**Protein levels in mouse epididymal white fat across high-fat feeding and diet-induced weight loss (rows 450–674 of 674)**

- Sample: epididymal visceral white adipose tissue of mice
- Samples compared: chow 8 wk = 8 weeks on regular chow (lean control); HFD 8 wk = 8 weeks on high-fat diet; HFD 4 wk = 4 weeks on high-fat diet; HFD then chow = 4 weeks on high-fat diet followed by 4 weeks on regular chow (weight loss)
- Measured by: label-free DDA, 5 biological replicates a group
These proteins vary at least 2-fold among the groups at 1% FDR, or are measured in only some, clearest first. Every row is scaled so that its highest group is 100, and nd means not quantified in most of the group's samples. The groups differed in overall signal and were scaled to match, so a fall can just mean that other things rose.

- Macf1 [Q9QXZ0] [chow 8 wk = 28, HFD 8 wk = 100, HFD 4 wk = 47, HFD then chow = 89]
- Cycs [P62897] [chow 8 wk = 100, HFD 8 wk = 33, HFD 4 wk = 49, HFD then chow = 37]
- Chp1 [P61022] [chow 8 wk = 100, HFD 8 wk = 33, HFD 4 wk = 63, HFD then chow = 44]
- Scp2 [P32020] [chow 8 wk = 100, HFD 8 wk = 40, HFD 4 wk = 96, HFD then chow = 37]
- Mecr [Q9DCS3] [chow 8 wk = 100, HFD 8 wk = 40, HFD 4 wk = 45, HFD then chow = 30]
- Actn1 [Q7TPR4] [chow 8 wk = 44, HFD 8 wk = 100, HFD 4 wk = 94, HFD then chow = 90]
- Hba [P01942] [chow 8 wk = 100, HFD 8 wk = 26, HFD 4 wk = 87, HFD then chow = 35]
- Raly [Q64012] [chow 8 wk = 24, HFD 8 wk = 50, HFD 4 wk = 66, HFD then chow = 100]
- Msln [Q61468] [chow 8 wk = 100, HFD 8 wk = nd, HFD 4 wk = 20, HFD then chow = nd]
- Fn1 [P11276] [chow 8 wk = 47, HFD 8 wk = 100, HFD 4 wk = 93, HFD then chow = 100]
- Cstb [Q62426] [chow 8 wk = 34, HFD 8 wk = 80, HFD 4 wk = 95, HFD then chow = 100]
- Npc2 [Q9Z0J0] [chow 8 wk = 27, HFD 8 wk = 42, HFD 4 wk = 71, HFD then chow = 100]
- Sart3 [Q9JLI8] [chow 8 wk = 22, HFD 8 wk = 100, HFD 4 wk = 79, HFD then chow = 64]
- Adk [P55264] [chow 8 wk = 100, HFD 8 wk = 25, HFD 4 wk = 41, HFD then chow = 30]
- Eci1 [P42125] [chow 8 wk = 100, HFD 8 wk = 38, HFD 4 wk = 65, HFD then chow = 46]
- Hddc3 [Q9D114] [chow 8 wk = 100, HFD 8 wk = nd, HFD 4 wk = 35, HFD then chow = 27]
- Tprg1l [Q9DBS2] [chow 8 wk = 22, HFD 8 wk = 100, HFD 4 wk = 67, HFD then chow = 64]
- Ca1 [P13634] [chow 8 wk = 100, HFD 8 wk = 26, HFD 4 wk = 90, HFD then chow = 22]
- Acads [Q07417] [chow 8 wk = 100, HFD 8 wk = 31, HFD 4 wk = 48, HFD then chow = 29]
- Atp6v1c1 [Q9Z1G3] [chow 8 wk = 33, HFD 8 wk = 95, HFD 4 wk = 72, HFD then chow = 100]
- Ada [P03958] [chow 8 wk = nd, HFD 8 wk = 92, HFD 4 wk = 39, HFD then chow = 100]
- Abhd14b [Q8VCR7] [chow 8 wk = 100, HFD 8 wk = 49, HFD 4 wk = 36, HFD then chow = 32]
- Mogs [Q80UM7] [chow 8 wk = 23, HFD 8 wk = 100, HFD 4 wk = 45, HFD then chow = 82]
- Ttr [P07309] [chow 8 wk = 100, HFD 8 wk = 37, HFD 4 wk = 48, HFD then chow = 39]
- Plec [Q9QXS1] [chow 8 wk = 43, HFD 8 wk = 85, HFD 4 wk = 65, HFD then chow = 100]
- Anxa4 [P97429] [chow 8 wk = 35, HFD 8 wk = 100, HFD 4 wk = 59, HFD then chow = 99]
- Aldh4a1 [Q8CHT0] [chow 8 wk = 100, HFD 8 wk = 21, HFD 4 wk = 45, HFD then chow = 23]
- Sts [P50427] [chow 8 wk = 35, HFD 8 wk = 100, HFD 4 wk = 39, HFD then chow = 76]
- Pgrmc2 [Q80UU9] [chow 8 wk = 100, HFD 8 wk = 27, HFD 4 wk = 46, HFD then chow = 29]
- Cspg4 [Q8VHY0] [chow 8 wk = 100, HFD 8 wk = 36, HFD 4 wk = 47, HFD then chow = 28]
- Itgax [Q9QXH4] [chow 8 wk = nd, HFD 8 wk = 57, HFD 4 wk = 21, HFD then chow = 100]
- Gna11 [P21278] [chow 8 wk = 100, HFD 8 wk = 48, HFD 4 wk = 41, HFD then chow = 35]
- Man2a1 [P27046] [chow 8 wk = 28, HFD 8 wk = 74, HFD 4 wk = 86, HFD then chow = 100]
- Acbd3 [Q8BMP6] [chow 8 wk = 27, HFD 8 wk = 98, HFD 4 wk = 81, HFD then chow = 100]
- Oxct1 [Q9D0K2] [chow 8 wk = 100, HFD 8 wk = 43, HFD 4 wk = 56, HFD then chow = 36]
- Lsp1 [P19973] [chow 8 wk = 36, HFD 8 wk = 67, HFD 4 wk = 62, HFD then chow = 100]
- Ndufb9 [Q9CQJ8] [chow 8 wk = 100, HFD 8 wk = 25, HFD 4 wk = 41, HFD then chow = 40]
- Serpina3n [Q91WP6] [chow 8 wk = 100, HFD 8 wk = 67, HFD 4 wk = 67, HFD then chow = 35]
- Itih2 [Q61703] [chow 8 wk = 100, HFD 8 wk = 67, HFD 4 wk = 70, HFD then chow = 26]
- Nucb2 [P81117] [chow 8 wk = 37, HFD 8 wk = 100, HFD 4 wk = 77, HFD then chow = 99]
- Gc [P21614] [chow 8 wk = 100, HFD 8 wk = 45, HFD 4 wk = 52, HFD then chow = 34]
- Pld3 [O35405] [chow 8 wk = nd, HFD 8 wk = 78, HFD 4 wk = 35, HFD then chow = 100]
- P3h3 [Q8CG70] [chow 8 wk = 25, HFD 8 wk = 100, HFD 4 wk = 58, HFD then chow = 60]
- Rps17 [P63276] [chow 8 wk = 37, HFD 8 wk = 100, HFD 4 wk = 68, HFD then chow = 94]
- Cops7a [Q9CZ04] [chow 8 wk = 100, HFD 8 wk = 27, HFD 4 wk = 94, HFD then chow = 32]
- Pafah1b3 [Q61205] [chow 8 wk = 29, HFD 8 wk = 100, HFD 4 wk = 91, HFD then chow = 96]
- Lmna [P48678] [chow 8 wk = 37, HFD 8 wk = 58, HFD 4 wk = 78, HFD then chow = 100]
- Flot2 [Q60634] [chow 8 wk = 100, HFD 8 wk = 54, HFD 4 wk = 68, HFD then chow = 41]
- Appl2 [Q8K3G9] [chow 8 wk = nd, HFD 8 wk = 100, HFD 4 wk = 23, HFD then chow = 97]
- Ctsb [P10605] [chow 8 wk = 29, HFD 8 wk = 72, HFD 4 wk = 78, HFD then chow = 100]
- Apoa1 [Q00623] [chow 8 wk = 100, HFD 8 wk = 29, HFD 4 wk = 83, HFD then chow = 28]
- Pnpla2 [Q8BJ56] [chow 8 wk = 100, HFD 8 wk = 45, HFD 4 wk = 78, HFD then chow = 24]
- Bsg [P18572] [chow 8 wk = 100, HFD 8 wk = 28, HFD 4 wk = 70, HFD then chow = 38]
- Pcyt1a [P49586] [chow 8 wk = 24, HFD 8 wk = 68, HFD 4 wk = 69, HFD then chow = 100]
- Aldh1a2 [Q62148] [chow 8 wk = nd, HFD 8 wk = 67, HFD 4 wk = 31, HFD then chow = 100]
- P03987 Ig gamma-3 chain C region [chow 8 wk = 100, HFD 8 wk = 27, HFD 4 wk = 55, HFD then chow = 79]
- Cmas [Q99KK2] [chow 8 wk = nd, HFD 8 wk = 100, HFD 4 wk = 29, HFD then chow = 79]
- Aifm1 [Q9Z0X1] [chow 8 wk = 100, HFD 8 wk = 38, HFD 4 wk = 54, HFD then chow = 41]
- Colgalt1 [Q8K297] [chow 8 wk = 32, HFD 8 wk = 88, HFD 4 wk = 78, HFD then chow = 100]
- Tsg101 [Q61187] [chow 8 wk = 35, HFD 8 wk = 100, HFD 4 wk = 65, HFD then chow = 92]
- Urod [P70697] [chow 8 wk = 100, HFD 8 wk = 30, HFD 4 wk = 50, HFD then chow = 55]
- Ubr4 [A2AN08] [chow 8 wk = 34, HFD 8 wk = 100, HFD 4 wk = 78, HFD then chow = 99]
- Cd36 [Q08857] [chow 8 wk = 100, HFD 8 wk = 42, HFD 4 wk = 60, HFD then chow = 43]
- Eea1 [Q8BL66] [chow 8 wk = 34, HFD 8 wk = 76, HFD 4 wk = 77, HFD then chow = 100]
- Afm [O89020] [chow 8 wk = 100, HFD 8 wk = 31, HFD 4 wk = 34, HFD then chow = 30]
- Gstm1 [P10649] [chow 8 wk = 100, HFD 8 wk = 35, HFD 4 wk = 42, HFD then chow = 46]
- Ces1f [Q91WU0] [chow 8 wk = 100, HFD 8 wk = 29, HFD 4 wk = 26, HFD then chow = 46]
- Agps [Q8C0I1] [chow 8 wk = 33, HFD 8 wk = 96, HFD 4 wk = 72, HFD then chow = 100]
- Atp5pb [Q9CQQ7] [chow 8 wk = 100, HFD 8 wk = 39, HFD 4 wk = 37, HFD then chow = 27]
- Sfxn3 [Q91V61] [chow 8 wk = 44, HFD 8 wk = 88, HFD 4 wk = 72, HFD then chow = 100]
- Gale [Q8R059] [chow 8 wk = 100, HFD 8 wk = 26, HFD 4 wk = 77, HFD then chow = nd]
- Slc25a12 [Q8BH59] [chow 8 wk = 30, HFD 8 wk = 84, HFD 4 wk = 56, HFD then chow = 100]
- Api5 [O35841] [chow 8 wk = 42, HFD 8 wk = 96, HFD 4 wk = 67, HFD then chow = 100]
- C1qc [Q02105] [chow 8 wk = 25, HFD 8 wk = 100, HFD 4 wk = 63, HFD then chow = 66]
- Ak3 [Q9WTP7] [chow 8 wk = 100, HFD 8 wk = 39, HFD 4 wk = 51, HFD then chow = 39]
- Tmem120a [Q8C1E7] [chow 8 wk = 100, HFD 8 wk = 34, HFD 4 wk = 52, HFD then chow = 29]
- Itih4 [A6X935] [chow 8 wk = 100, HFD 8 wk = 42, HFD 4 wk = 74, HFD then chow = 28]
- Myh9 [Q8VDD5] [chow 8 wk = 48, HFD 8 wk = 95, HFD 4 wk = 78, HFD then chow = 100]
- Dars1 [Q922B2] [chow 8 wk = 100, HFD 8 wk = 28, HFD 4 wk = 84, HFD then chow = 55]
- Metap2 [O08663] [chow 8 wk = 26, HFD 8 wk = 70, HFD 4 wk = 100, HFD then chow = 81]
- Lyplal1 [Q3UFF7] [chow 8 wk = 100, HFD 8 wk = 45, HFD 4 wk = 53, HFD then chow = 27]
- Prdx6 [O08709] [chow 8 wk = 100, HFD 8 wk = 45, HFD 4 wk = 47, HFD then chow = 34]
- Col18a1 [P39061] [chow 8 wk = 100, HFD 8 wk = 41, HFD 4 wk = 71, HFD then chow = 43]
- Nit2 [Q9JHW2] [chow 8 wk = 100, HFD 8 wk = 27, HFD 4 wk = 36, HFD then chow = 35]
- Gnai2 [P08752] [chow 8 wk = 100, HFD 8 wk = 44, HFD 4 wk = 61, HFD then chow = 50]
- Gimap4 [Q99JY3] [chow 8 wk = 89, HFD 8 wk = 41, HFD 4 wk = 100, HFD then chow = 43]
- Lamb1 [P02469] [chow 8 wk = 100, HFD 8 wk = 60, HFD 4 wk = 83, HFD then chow = 42]
- Coro1c [Q9WUM4] [chow 8 wk = 39, HFD 8 wk = 93, HFD 4 wk = 69, HFD then chow = 100]
- Adap2 [Q8R2V5] [chow 8 wk = 28, HFD 8 wk = 100, HFD 4 wk = 89, HFD then chow = 89]
- Decr1 [Q9CQ62] [chow 8 wk = 100, HFD 8 wk = 46, HFD 4 wk = 81, HFD then chow = 44]
- Gsr [P47791] [chow 8 wk = 44, HFD 8 wk = 85, HFD 4 wk = 55, HFD then chow = 100]
- Fh [P97807] [chow 8 wk = 100, HFD 8 wk = 52, HFD 4 wk = 69, HFD then chow = 49]
- Adh1 [P00329] [chow 8 wk = 100, HFD 8 wk = 43, HFD 4 wk = 31, HFD then chow = 31]
- Matr3 [Q8K310] [chow 8 wk = 37, HFD 8 wk = 100, HFD 4 wk = 63, HFD then chow = 77]
- Ndufs2 [Q91WD5] [chow 8 wk = 100, HFD 8 wk = 34, HFD 4 wk = 49, HFD then chow = 44]
- Gnaq [P21279] [chow 8 wk = 100, HFD 8 wk = 50, HFD 4 wk = 52, HFD then chow = 41]
- Idh3a [Q9D6R2] [chow 8 wk = 100, HFD 8 wk = 50, HFD 4 wk = 88, HFD then chow = 34]
- Slc25a10 [Q9QZD8] [chow 8 wk = 100, HFD 8 wk = 42, HFD 4 wk = 75, HFD then chow = 43]
- Gbp2 [Q9Z0E6] [chow 8 wk = 100, HFD 8 wk = 29, HFD 4 wk = 42, HFD then chow = 31]
- Cs [Q9CZU6] [chow 8 wk = 100, HFD 8 wk = 53, HFD 4 wk = 74, HFD then chow = 49]
- Esyt2 [Q3TZZ7] [chow 8 wk = 100, HFD 8 wk = 43, HFD 4 wk = 72, HFD then chow = 50]
- Txn [P10639] [chow 8 wk = 42, HFD 8 wk = 87, HFD 4 wk = 67, HFD then chow = 100]
- Cnpy4 [Q8BQ47] [chow 8 wk = 28, HFD 8 wk = 100, HFD 4 wk = 44, HFD then chow = 44]
- Serpina1a [P07758] [chow 8 wk = 100, HFD 8 wk = 52, HFD 4 wk = 62, HFD then chow = 44]
- Naaa [Q9D7V9] [chow 8 wk = 31, HFD 8 wk = 80, HFD 4 wk = 76, HFD then chow = 100]
- Hmgcs1 [Q8JZK9] [chow 8 wk = 59, HFD 8 wk = 32, HFD 4 wk = 100, HFD then chow = 40]
- Col6a5 [A6H584] [chow 8 wk = 45, HFD 8 wk = 100, HFD 4 wk = 75, HFD then chow = 63]
- Actb [P60710] [chow 8 wk = 44, HFD 8 wk = 92, HFD 4 wk = 76, HFD then chow = 100]
- Pck2 [Q8BH04] [chow 8 wk = 31, HFD 8 wk = 100, HFD 4 wk = 66, HFD then chow = 63]
- Pon1 [P52430] [chow 8 wk = 99, HFD 8 wk = 85, HFD 4 wk = 100, HFD then chow = 32]
- Por [P37040] [chow 8 wk = 100, HFD 8 wk = 44, HFD 4 wk = 46, HFD then chow = 52]
- Cpa3 [P15089] [chow 8 wk = 45, HFD 8 wk = 100, HFD 4 wk = 31, HFD then chow = 96]
- Alg2 [Q9DBE8] [chow 8 wk = 100, HFD 8 wk = 38, HFD 4 wk = 58, HFD then chow = 30]
- Etfdh [Q921G7] [chow 8 wk = 100, HFD 8 wk = 29, HFD 4 wk = 51, HFD then chow = 37]
- Lap3 [Q9CPY7] [chow 8 wk = 100, HFD 8 wk = 41, HFD 4 wk = 57, HFD then chow = 43]
- Ano10 [Q8BH79] [chow 8 wk = 100, HFD 8 wk = 44, HFD 4 wk = 60, HFD then chow = 37]
- Atp2b4 [Q6Q477] [chow 8 wk = 100, HFD 8 wk = 34, HFD 4 wk = 50, HFD then chow = 38]
- Sar1a [P36536] [chow 8 wk = 100, HFD 8 wk = 58, HFD 4 wk = 65, HFD then chow = 37]
- Acsl1 [P41216] [chow 8 wk = 95, HFD 8 wk = 73, HFD 4 wk = 100, HFD then chow = 47]
- Cygb [Q9CX80] [chow 8 wk = 70, HFD 8 wk = 44, HFD 4 wk = 100, HFD then chow = 30]
- Egfr [Q01279] [chow 8 wk = 100, HFD 8 wk = 56, HFD 4 wk = 57, HFD then chow = 37]
- Immt [Q8CAQ8] [chow 8 wk = 100, HFD 8 wk = 39, HFD 4 wk = 66, HFD then chow = 52]
- Stx7 [O70439] [chow 8 wk = 39, HFD 8 wk = 74, HFD 4 wk = 70, HFD then chow = 100]
- Ripk3 [Q9QZL0] [chow 8 wk = nd, HFD 8 wk = 100, HFD 4 wk = 37, HFD then chow = 72]
- Pex19 [Q8VCI5] [chow 8 wk = 100, HFD 8 wk = 97, HFD 4 wk = 67, HFD then chow = 31]
- Nans [Q99J77] [chow 8 wk = 37, HFD 8 wk = 100, HFD 4 wk = 76, HFD then chow = 76]
- Hsph1 [Q61699] [chow 8 wk = 36, HFD 8 wk = 87, HFD 4 wk = 81, HFD then chow = 100]
- Apoo [Q9DCZ4] [chow 8 wk = 100, HFD 8 wk = 39, HFD 4 wk = 77, HFD then chow = 54]
- Ndufa4 [Q62425] [chow 8 wk = 100, HFD 8 wk = 39, HFD 4 wk = 56, HFD then chow = 63]
- Tpp1 [O89023] [chow 8 wk = 46, HFD 8 wk = 91, HFD 4 wk = 73, HFD then chow = 100]
- Coasy [Q9DBL7] [chow 8 wk = 100, HFD 8 wk = 59, HFD 4 wk = 50, HFD then chow = 34]
- Pdlim2 [Q8R1G6] [chow 8 wk = 43, HFD 8 wk = 100, HFD 4 wk = 35, HFD then chow = 81]
- H1-1 [P43275] [chow 8 wk = 33, HFD 8 wk = 62, HFD 4 wk = 83, HFD then chow = 100]
- Nrp1 [P97333] [chow 8 wk = 33, HFD 8 wk = 93, HFD 4 wk = 85, HFD then chow = 100]
- Gyg1 [Q9R062] [chow 8 wk = 81, HFD 8 wk = 33, HFD 4 wk = 100, HFD then chow = 45]
- Sacm1l [Q9EP69] [chow 8 wk = 100, HFD 8 wk = 50, HFD 4 wk = 52, HFD then chow = 32]
- Hip1 [Q8VD75] [chow 8 wk = 100, HFD 8 wk = 35, HFD 4 wk = 46, HFD then chow = 38]
- Plaa [P27612] [chow 8 wk = 37, HFD 8 wk = 100, HFD 4 wk = 57, HFD then chow = 79]
- Atp6v1g1 [Q9CR51] [chow 8 wk = 40, HFD 8 wk = 83, HFD 4 wk = 84, HFD then chow = 100]
- Sgta [Q8BJU0] [chow 8 wk = 100, HFD 8 wk = 43, HFD 4 wk = 41, HFD then chow = 47]
- Khdrbs1 [Q60749] [chow 8 wk = 40, HFD 8 wk = 100, HFD 4 wk = 79, HFD then chow = 98]
- Rbbp4 [Q60972] [chow 8 wk = 40, HFD 8 wk = 78, HFD 4 wk = 53, HFD then chow = 100]
- Fyb1 [O35601] [chow 8 wk = nd, HFD 8 wk = 62, HFD 4 wk = 48, HFD then chow = 100]
- Hsd17b4 [P51660] [chow 8 wk = 100, HFD 8 wk = 49, HFD 4 wk = 70, HFD then chow = 48]
- Col4a2 [P08122] [chow 8 wk = 100, HFD 8 wk = 41, HFD 4 wk = 83, HFD then chow = 55]
- Pfdn6 [Q03958] [chow 8 wk = 39, HFD 8 wk = 100, HFD 4 wk = 55, HFD then chow = 100]
- Atp6v1f [Q9D1K2] [chow 8 wk = 43, HFD 8 wk = 100, HFD 4 wk = 72, HFD then chow = 93]
- Ubxn1 [Q922Y1] [chow 8 wk = 37, HFD 8 wk = 100, HFD 4 wk = 55, HFD then chow = 78]
- Paf1 [Q8K2T8] [chow 8 wk = 34, HFD 8 wk = 100, HFD 4 wk = 51, HFD then chow = 83]
- Bcl2l13 [P59017] [chow 8 wk = 100, HFD 8 wk = 49, HFD 4 wk = 51, HFD then chow = 38]
- Lactb2 [Q99KR3] [chow 8 wk = 100, HFD 8 wk = 50, HFD 4 wk = 86, HFD then chow = 38]
- Naxe [Q8K4Z3] [chow 8 wk = 100, HFD 8 wk = 53, HFD 4 wk = 46, HFD then chow = 36]
- Gla [P51569] [chow 8 wk = nd, HFD 8 wk = 56, HFD 4 wk = 37, HFD then chow = 100]
- Diaph1 [O08808] [chow 8 wk = 34, HFD 8 wk = 100, HFD 4 wk = 65, HFD then chow = 85]
- Esyt1 [Q3U7R1] [chow 8 wk = 100, HFD 8 wk = 47, HFD 4 wk = 54, HFD then chow = 58]
- Derl1 [Q99J56] [chow 8 wk = 100, HFD 8 wk = 42, HFD 4 wk = 42, HFD then chow = 37]
- Pgm2l1 [Q8CAA7] [chow 8 wk = 100, HFD 8 wk = nd, HFD 4 wk = nd, HFD then chow = 35]
- Sdha [Q8K2B3] [chow 8 wk = 100, HFD 8 wk = 39, HFD 4 wk = 52, HFD then chow = 43]
- Loxl1 [P97873] [chow 8 wk = 35, HFD 8 wk = 100, HFD 4 wk = 64, HFD then chow = 82]
- Ogn [Q62000] [chow 8 wk = 40, HFD 8 wk = 100, HFD 4 wk = 62, HFD then chow = 73]
- Mvp [Q9EQK5] [chow 8 wk = 42, HFD 8 wk = 94, HFD 4 wk = 79, HFD then chow = 100]
- Erp44 [Q9D1Q6] [chow 8 wk = 40, HFD 8 wk = 99, HFD 4 wk = 83, HFD then chow = 100]
- Prdx3 [P20108] [chow 8 wk = 100, HFD 8 wk = 39, HFD 4 wk = 67, HFD then chow = 50]
- Plaat3 [Q8R3U1] [chow 8 wk = 100, HFD 8 wk = nd, HFD 4 wk = 36, HFD then chow = nd]
- Isyna1 [Q9JHU9] [chow 8 wk = 36, HFD 8 wk = 87, HFD 4 wk = 100, HFD then chow = 78]
- Cars1 [Q9ER72] [chow 8 wk = 34, HFD 8 wk = 100, HFD 4 wk = 58, HFD then chow = 82]
- Ezr [P26040] [chow 8 wk = 40, HFD 8 wk = 100, HFD 4 wk = 48, HFD then chow = 76]
- Tubb6 [Q922F4] [chow 8 wk = 34, HFD 8 wk = 100, HFD 4 wk = 98, HFD then chow = 92]
- Fabp5 [Q05816] [chow 8 wk = 46, HFD 8 wk = 70, HFD 4 wk = 100, HFD then chow = 58]
- Uqcrc1 [Q9CZ13] [chow 8 wk = 100, HFD 8 wk = 42, HFD 4 wk = 57, HFD then chow = 60]
- Gss [P51855] [chow 8 wk = 41, HFD 8 wk = 59, HFD 4 wk = 44, HFD then chow = 100]
- Glo1 [Q9CPU0] [chow 8 wk = 100, HFD 8 wk = 71, HFD 4 wk = 76, HFD then chow = 43]
- Galnt2 [Q6PB93] [chow 8 wk = 100, HFD 8 wk = 36, HFD 4 wk = 73, HFD then chow = 50]
- Dbi [P31786] [chow 8 wk = 100, HFD 8 wk = 43, HFD 4 wk = 70, HFD then chow = 40]
- Farsa [Q8C0C7] [chow 8 wk = 42, HFD 8 wk = 100, HFD 4 wk = 65, HFD then chow = 88]
- Apoa4 [P06728] [chow 8 wk = 94, HFD 8 wk = 74, HFD 4 wk = 100, HFD then chow = 45]
- Inpp5d [Q9ES52] [chow 8 wk = nd, HFD 8 wk = 100, HFD 4 wk = 42, HFD then chow = 88]
- Eif5b [Q05D44] [chow 8 wk = 36, HFD 8 wk = 73, HFD 4 wk = 78, HFD then chow = 100]
- Nup93 [Q8BJ71] [chow 8 wk = 37, HFD 8 wk = 97, HFD 4 wk = 74, HFD then chow = 100]
- Slc37a2 [Q9WU81] [chow 8 wk = nd, HFD 8 wk = 60, HFD 4 wk = 42, HFD then chow = 100]
- Ndufs1 [Q91VD9] [chow 8 wk = 100, HFD 8 wk = 49, HFD 4 wk = 52, HFD then chow = 60]
- Lima1 [Q9ERG0] [chow 8 wk = 40, HFD 8 wk = 100, HFD 4 wk = 69, HFD then chow = 99]
- Serpina1b [P22599] [chow 8 wk = 100, HFD 8 wk = 49, HFD 4 wk = 64, HFD then chow = 51]
- Napepld [Q8BH82] [chow 8 wk = 100, HFD 8 wk = 39, HFD 4 wk = 38, HFD then chow = nd]
- Psmd3 [P14685] [chow 8 wk = 42, HFD 8 wk = 83, HFD 4 wk = 85, HFD then chow = 100]
- Snx1 [Q9WV80] [chow 8 wk = 42, HFD 8 wk = 74, HFD 4 wk = 66, HFD then chow = 100]
- Ly9 [Q01965] [chow 8 wk = nd, HFD 8 wk = 76, HFD 4 wk = 38, HFD then chow = 100]
- Copz1 [P61924] [chow 8 wk = 45, HFD 8 wk = 98, HFD 4 wk = 70, HFD then chow = 100]
- Arpc4 [P59999] [chow 8 wk = 45, HFD 8 wk = 87, HFD 4 wk = 67, HFD then chow = 100]
- Pdhb [Q9D051] [chow 8 wk = 100, HFD 8 wk = 49, HFD 4 wk = 68, HFD then chow = 57]
- Nampt [Q99KQ4] [chow 8 wk = 100, HFD 8 wk = 83, HFD 4 wk = 46, HFD then chow = 98]
- Gsta3 [P30115] [chow 8 wk = 100, HFD 8 wk = 52, HFD 4 wk = 45, HFD then chow = 79]
- Glb1 [P23780] [chow 8 wk = 46, HFD 8 wk = 95, HFD 4 wk = 72, HFD then chow = 100]
- Rab6a/Rab6b [P35279] [chow 8 wk = 100, HFD 8 wk = 40, HFD 4 wk = 50, HFD then chow = 55]
- Pfkl [P12382] [chow 8 wk = 100, HFD 8 wk = 45, HFD 4 wk = 73, HFD then chow = 39]
- Acadsb [Q9DBL1] [chow 8 wk = 100, HFD 8 wk = 45, HFD 4 wk = 41, HFD then chow = 57]
- Hnrnpu [Q8VEK3] [chow 8 wk = 44, HFD 8 wk = 89, HFD 4 wk = 77, HFD then chow = 100]
- Isoc1 [Q91V64] [chow 8 wk = 100, HFD 8 wk = 47, HFD 4 wk = 71, HFD then chow = 44]
- Tf [Q921I1] [chow 8 wk = 100, HFD 8 wk = 46, HFD 4 wk = 69, HFD then chow = 70]
- Vps25 [Q9CQ80] [chow 8 wk = 100, HFD 8 wk = 41, HFD 4 wk = 63, HFD then chow = 52]
- Prdx2 [Q61171] [chow 8 wk = 100, HFD 8 wk = 49, HFD 4 wk = 86, HFD then chow = 49]
- Naalad2 [Q9CZR2] [chow 8 wk = 42, HFD 8 wk = 100, HFD 4 wk = 82, HFD then chow = 71]
- Rps6 [P62754] [chow 8 wk = 43, HFD 8 wk = 43, HFD 4 wk = 57, HFD then chow = 100]
- Idh2 [P54071] [chow 8 wk = 100, HFD 8 wk = 46, HFD 4 wk = 47, HFD then chow = 48]
- Rmdn1 [Q9DCV4] [chow 8 wk = 100, HFD 8 wk = 43, HFD 4 wk = 43, HFD then chow = 44]
- Ndufs3 [Q9DCT2] [chow 8 wk = 100, HFD 8 wk = 47, HFD 4 wk = 46, HFD then chow = 48]
- Tpm3 [P21107] [chow 8 wk = 43, HFD 8 wk = 75, HFD 4 wk = 87, HFD then chow = 100]
- Snrnp70 [Q62376] [chow 8 wk = 43, HFD 8 wk = 100, HFD 4 wk = 54, HFD then chow = 72]
- Srp54 [P14576] [chow 8 wk = 45, HFD 8 wk = 98, HFD 4 wk = 71, HFD then chow = 100]
- Mug1 [P28665] [chow 8 wk = 99, HFD 8 wk = 60, HFD 4 wk = 100, HFD then chow = 45]
- Hp1bp3 [Q3TEA8] [chow 8 wk = 44, HFD 8 wk = 100, HFD 4 wk = 58, HFD then chow = 65]
- Snrpd1 [P62315] [chow 8 wk = 45, HFD 8 wk = 100, HFD 4 wk = 67, HFD then chow = 93]
- Adgre5 [Q9Z0M6] [chow 8 wk = 47, HFD 8 wk = 74, HFD 4 wk = 50, HFD then chow = 100]
- Khsrp [Q3U0V1] [chow 8 wk = 48, HFD 8 wk = 61, HFD 4 wk = 94, HFD then chow = 100]
- Arl6ip5 [Q8R5J9] [chow 8 wk = 49, HFD 8 wk = 100, HFD 4 wk = 88, HFD then chow = 90]
- Suclg2 [Q9Z2I8] [chow 8 wk = 100, HFD 8 wk = 46, HFD 4 wk = 54, HFD then chow = 49]
- Hsd17b10 [O08756] [chow 8 wk = 100, HFD 8 wk = 56, HFD 4 wk = 52, HFD then chow = 46]
- Atp5mg [Q9CPQ8] [chow 8 wk = 100, HFD 8 wk = 59, HFD 4 wk = 56, HFD then chow = 50]
- Adss1 [P28650] [chow 8 wk = nd, HFD 8 wk = 100, HFD 4 wk = 53, HFD then chow = 77]
- Ech1 [O35459] [chow 8 wk = 100, HFD 8 wk = 50, HFD 4 wk = 88, HFD then chow = 50]
- Ugp2 [Q91ZJ5] [chow 8 wk = 60, HFD 8 wk = 100, HFD 4 wk = 47, HFD then chow = 94]
- Hnrnpm [Q9D0E1] [chow 8 wk = 50, HFD 8 wk = 100, HFD 4 wk = 61, HFD then chow = 89]
- Il1rn [P25085] [chow 8 wk = nd, HFD 8 wk = 100, HFD 4 wk = 50, HFD then chow = 48]
- Gpnmb [Q99P91] [chow 8 wk = nd, HFD 8 wk = 51, HFD 4 wk = 58, HFD then chow = 100]
- Smc1a [Q9CU62] [chow 8 wk = nd, HFD 8 wk = 100, HFD 4 wk = nd, HFD then chow = 84]